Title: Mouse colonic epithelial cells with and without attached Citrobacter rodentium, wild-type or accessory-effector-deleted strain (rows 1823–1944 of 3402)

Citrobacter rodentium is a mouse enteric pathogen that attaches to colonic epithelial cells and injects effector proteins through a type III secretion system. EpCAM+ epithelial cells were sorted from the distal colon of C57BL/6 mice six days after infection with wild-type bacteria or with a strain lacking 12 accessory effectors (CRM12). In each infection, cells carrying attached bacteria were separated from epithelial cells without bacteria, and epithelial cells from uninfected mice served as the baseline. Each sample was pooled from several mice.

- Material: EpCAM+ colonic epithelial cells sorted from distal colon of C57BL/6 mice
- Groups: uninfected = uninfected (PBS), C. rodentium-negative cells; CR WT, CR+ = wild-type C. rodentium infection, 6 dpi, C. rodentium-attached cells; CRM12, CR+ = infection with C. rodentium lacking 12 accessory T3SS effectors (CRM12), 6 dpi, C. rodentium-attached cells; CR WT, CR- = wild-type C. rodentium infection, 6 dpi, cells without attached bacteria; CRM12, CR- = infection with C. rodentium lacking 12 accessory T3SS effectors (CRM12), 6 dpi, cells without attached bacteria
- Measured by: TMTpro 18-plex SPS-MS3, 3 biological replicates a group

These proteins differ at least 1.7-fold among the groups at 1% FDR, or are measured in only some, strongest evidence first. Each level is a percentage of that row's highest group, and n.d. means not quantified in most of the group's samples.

gene_name,protein,organism,uninfected,"CR WT, CR+","CRM12, CR+","CR WT, CR-","CRM12, CR-"
ispF,"2-C-methyl-D-erythritol 2,4-cyclodiphosphate synthase",Citrobacter rodentium,n.d.,100,35,n.d.,n.d.
Frmd8,FERM domain-containing protein 8,Mus musculus,100,48,43,52,52
Pltp,Phospholipid transfer protein,Mus musculus,100,55,49,43,40
Lamb3,Laminin subunit beta-3,Mus musculus,44,96,100,57,64
espD,T3SS translocator protein EspD,Citrobacter rodentium,n.d.,100,42,n.d.,n.d.
ROD_30471,CRISPR-associated protein,Citrobacter rodentium,n.d.,100,34,n.d.,n.d.
Cab39,Calcium-binding protein 39,Mus musculus,100,42,50,55,58
Echdc3,"Enoyl-CoA hydratase domain-containing protein 3, mitochondrial",Mus musculus,100,47,54,41,56
Dcxr,L-xylulose reductase,Mus musculus,100,41,43,40,44
Prxl2b,Prostamide/prostaglandin F synthase,Mus musculus,100,49,57,44,56
Sumf2,Inactive C-alpha-formylglycine-generating enzyme 2,Mus musculus,47,81,81,100,98
Eif5a,Eukaryotic translation initiation factor 5A-1,Mus musculus,100,45,42,90,89
Dynll2,"Dynein light chain 2, cytoplasmic",Mus musculus,100,47,55,71,73
Snx3,Sorting nexin-3,Mus musculus,100,41,44,69,71
Mbnl2,Muscleblind-like protein 2,Mus musculus,100,49,54,46,52
Ncapg2,Condensin-2 complex subunit G2,Mus musculus,40,56,59,100,82
ROD_23891,Putative lipoprotein,Citrobacter rodentium,n.d.,100,42,n.d.,n.d.
Casp1,Caspase-1,Mus musculus,100,40,37,65,64
Mcm4,DNA replication licensing factor MCM4,Mus musculus,47,85,76,100,81
gshA,Glutamate--cysteine ligase,Citrobacter rodentium,n.d.,100,39,n.d.,n.d.
Adsl,Adenylosuccinate lyase,Mus musculus,100,39,39,64,70
Fam110c,Protein FAM110C,Mus musculus,100,44,47,39,52
Ankrd54,Ankyrin repeat domain-containing protein 54,Mus musculus,100,45,45,74,64
Sst,Somatostatin,Mus musculus,80,26,36,100,76
Pigp,Phosphatidylinositol N-acetylglucosaminyltransferase subunit P,Mus musculus,37,94,100,65,65
Gm2a,Ganglioside GM2 activator,Mus musculus,100,42,60,47,62
Zcchc7,Zinc finger CCHC domain-containing protein 7,Mus musculus,38,63,71,100,94
Tubal3,Tubulin alpha chain-like 3,Mus musculus,100,36,42,42,54
Mcm7,DNA replication licensing factor MCM7,Mus musculus,46,76,69,100,83
Uba5,Ubiquitin-like modifier-activating enzyme 5,Mus musculus,100,85,83,45,43
Atp12a,Potassium-transporting ATPase alpha chain 2,Mus musculus,100,83,85,37,50
Niban2,Protein Niban 2,Mus musculus,100,53,52,45,49
Arpc1b,Actin-related protein 2/3 complex subunit 1B,Mus musculus,100,61,49,42,50
Ywhaz,14-3-3 protein zeta/delta,Mus musculus,100,43,44,67,71
Rufy3,Protein RUFY3,Mus musculus,100,44,39,51,51
Ngp,Neutrophilic granule protein,Mus musculus,21,100,52,94,40
Poglut2,Protein O-glucosyltransferase 2,Mus musculus,46,70,75,100,98
Acsm3,"Acyl-coenzyme A synthetase ACSM3, mitochondrial",Mus musculus,100,45,62,50,60
Pbxip1,Pre-B-cell leukemia transcription factor-interacting protein 1,Mus musculus,47,78,81,94,100
Slc13a2,Solute carrier family 13 member 2,Mus musculus,39,88,97,76,100
Ak3,"GTP:AMP phosphotransferase AK3, mitochondrial",Mus musculus,100,50,53,43,51
Mapk14,Mitogen-activated protein kinase 14,Mus musculus,100,42,45,61,54
B3gnt7,"UDP-GlcNAc:betaGal beta-1,3-N-acetylglucosaminyltransferase 7",Mus musculus,46,77,83,100,96
Ifrd1,Interferon-related developmental regulator 1,Mus musculus,80,85,100,38,41
Myh14,Myosin-14,Mus musculus,100,68,64,42,61
Osbpl2,Oxysterol-binding protein-related protein 2,Mus musculus,100,42,42,43,46
Ptk2b,Protein-tyrosine kinase 2-beta,Mus musculus,100,41,40,45,49
Agps,"Alkyldihydroxyacetonephosphate synthase, peroxisomal",Mus musculus,47,94,91,98,100
Ube2z,Ubiquitin-conjugating enzyme E2 Z,Mus musculus,83,100,80,36,35
espB,T3SS effector protein EspB,Citrobacter rodentium,n.d.,100,41,n.d.,n.d.
Map2k4,Dual specificity mitogen-activated protein kinase kinase 4,Mus musculus,100,66,63,45,49
Flnc,Filamin-C,Mus musculus,100,87,84,42,35
Itih1,Inter-alpha-trypsin inhibitor heavy chain H1,Mus musculus,60,100,73,35,32
Gmip,GEM-interacting protein,Mus musculus,100,47,45,49,43
Nsun4,5-cytosine rRNA methyltransferase NSUN4,Mus musculus,45,72,76,100,100
Znf106,Zinc finger protein 106,Mus musculus,45,67,67,100,79
Urod,Uroporphyrinogen decarboxylase,Mus musculus,100,45,43,65,64
araA,L-arabinose isomerase,Citrobacter rodentium,n.d.,100,19,n.d.,n.d.
Cdhr2,Cadherin-related family member 2,Mus musculus,100,59,70,41,49
Nipsnap2,Protein NipSnap homolog 2,Mus musculus,100,53,53,43,53
Wwc2,Protein WWC2,Mus musculus,100,30,30,33,37
Ctsh,Pro-cathepsin H,Mus musculus,100,47,56,49,65
Acaa2,"3-ketoacyl-CoA thiolase, mitochondrial",Mus musculus,100,49,55,42,53
Acox1,Peroxisomal acyl-coenzyme A oxidase 1,Mus musculus,100,70,77,47,63
Pitpnb,Phosphatidylinositol transfer protein beta isoform,Mus musculus,100,45,49,61,64
Sirt2,NAD-dependent protein deacetylase sirtuin-2,Mus musculus,100,77,71,48,51
adcA,Putative adhesin autotransporter,Citrobacter rodentium,n.d.,100,45,n.d.,n.d.
Smtn,Smoothelin,Mus musculus,96,95,100,45,42
Sema3b,Semaphorin-3B,Mus musculus,43,71,74,100,93
Lcp1,Plastin-2,Mus musculus,100,80,77,41,43
Ppm1b,Protein phosphatase 1B,Mus musculus,100,48,46,46,48
Cbr3,Carbonyl reductase [NADPH] 3,Mus musculus,100,52,46,74,71
Pgk1,Phosphoglycerate kinase 1,Mus musculus,100,38,38,82,74
Ube2l3,Ubiquitin-conjugating enzyme E2 L3,Mus musculus,100,42,42,74,68
espM2,Putative T3SS effector protein EspM2,Citrobacter rodentium,n.d.,100,43,n.d.,n.d.
Ywhab,14-3-3 protein beta/alpha,Mus musculus,100,44,44,60,63
Prdx4,Peroxiredoxin-4,Mus musculus,42,68,81,100,97
Pcbd1,Pterin-4-alpha-carbinolamine dehydratase,Mus musculus,100,42,44,61,67
Gna13,Guanine nucleotide-binding protein subunit alpha-13,Mus musculus,100,49,51,53,58
ROD_41311,Putative DNA binding protein,Citrobacter rodentium,n.d.,100,44,n.d.,n.d.
nuoI,NADH-quinone oxidoreductase subunit I,Citrobacter rodentium,n.d.,100,46,n.d.,n.d.
Mt2,Metallothionein-2,Mus musculus,100,27,24,38,44
Il13ra1,Interleukin-13 receptor subunit alpha-1,Mus musculus,46,100,76,65,58
Auh,"Methylglutaconyl-CoA hydratase, mitochondrial",Mus musculus,100,48,57,46,51
Ncl,Nucleolin,Mus musculus,46,57,54,100,93
Chtf18,Chromosome transmission fidelity protein 18 homolog,Mus musculus,41,60,67,100,74
ROD_34261,site-specific DNA-methyltransferase (adenine-specific),Citrobacter rodentium,n.d.,100,46,n.d.,n.d.
Tk2,"Thymidine kinase 2, mitochondrial",Mus musculus,100,45,49,43,48
Dync1li2,Cytoplasmic dynein 1 light intermediate chain 2,Mus musculus,100,46,53,47,55
Arpc5,Actin-related protein 2/3 complex subunit 5,Mus musculus,100,56,48,43,50
Col1a2,Collagen alpha-2(I) chain,Mus musculus,50,100,74,25,36
mrcB,Penicillin-binding protein 1B,Citrobacter rodentium,n.d.,100,44,n.d.,n.d.
Nckap1,Nck-associated protein 1,Mus musculus,100,41,45,51,54
Epc1,Enhancer of polycomb homolog 1,Mus musculus,42,91,100,86,79
H2-D1,"H-2 class I histocompatibility antigen, D-B alpha chain",Mus musculus,48,91,73,100,86
Vcl,Vinculin,Mus musculus,100,67,68,42,46
B3gnt3,"N-acetyllactosaminide beta-1,3-N-acetylglucosaminyltransferase 3",Mus musculus,51,100,93,91,91
Map7d1,MAP7 domain-containing protein 1,Mus musculus,50,100,72,45,38
Ppm1h,Protein phosphatase 1H,Mus musculus,100,38,40,40,36
Stx12,Syntaxin-12,Mus musculus,39,97,100,73,80
Dip2a,Disco-interacting protein 2 homolog A,Mus musculus,100,44,49,47,48
Avl9,Late secretory pathway protein AVL9 homolog,Mus musculus,100,46,43,43,47
Pla2g4f,Cytosolic phospholipase A2 zeta,Mus musculus,55,100,85,43,57
dcrB,Inner membrane lipoprotein DcrB,Citrobacter rodentium,n.d.,100,42,n.d.,n.d.
Ces1d,Carboxylesterase 1D,Mus musculus,100,46,56,43,58
Myf6,Myogenic factor 6,Mus musculus,100,38,40,50,49
Gtpbp2,GTP-binding protein 2,Mus musculus,100,48,48,43,45
Ptges3,Prostaglandin E synthase 3,Mus musculus,100,44,43,96,90
Fbxl3,F-box/LRR-repeat protein 3,Mus musculus,100,44,44,42,43
Cbr4,3-oxoacyl-[acyl-carrier-protein] reductase,Mus musculus,100,44,54,44,52
Rabif,Guanine nucleotide exchange factor MSS4,Mus musculus,100,42,39,40,51
Plekhg3,Pleckstrin homology domain-containing family G member 3,Mus musculus,100,52,55,52,56
Il18,Interleukin-18,Mus musculus,87,39,45,100,97
Rif1,Telomere-associated protein RIF1,Mus musculus,38,62,60,100,83
Nr1d1,Nuclear receptor subfamily 1 group D member 1,Mus musculus,100,40,50,46,53
Kctd12,BTB/POZ domain-containing protein KCTD12,Mus musculus,100,50,50,43,43
ROD_30481,CRISPR-associated protein,Citrobacter rodentium,n.d.,100,39,n.d.,n.d.
Fahd2a,"Oxaloacetate tautomerase Fahd2a, mitochondrial",Mus musculus,100,50,55,45,51
Myl9,Myosin regulatory light polypeptide 9,Mus musculus,58,100,83,33,41
Rnf149,E3 ubiquitin-protein ligase RNF149,Mus musculus,45,68,72,83,100
Dusp23,Dual specificity protein phosphatase 23,Mus musculus,100,42,43,46,60
Apex1,DNA repair nuclease/redox regulator APEX1,Mus musculus,100,45,50,67,72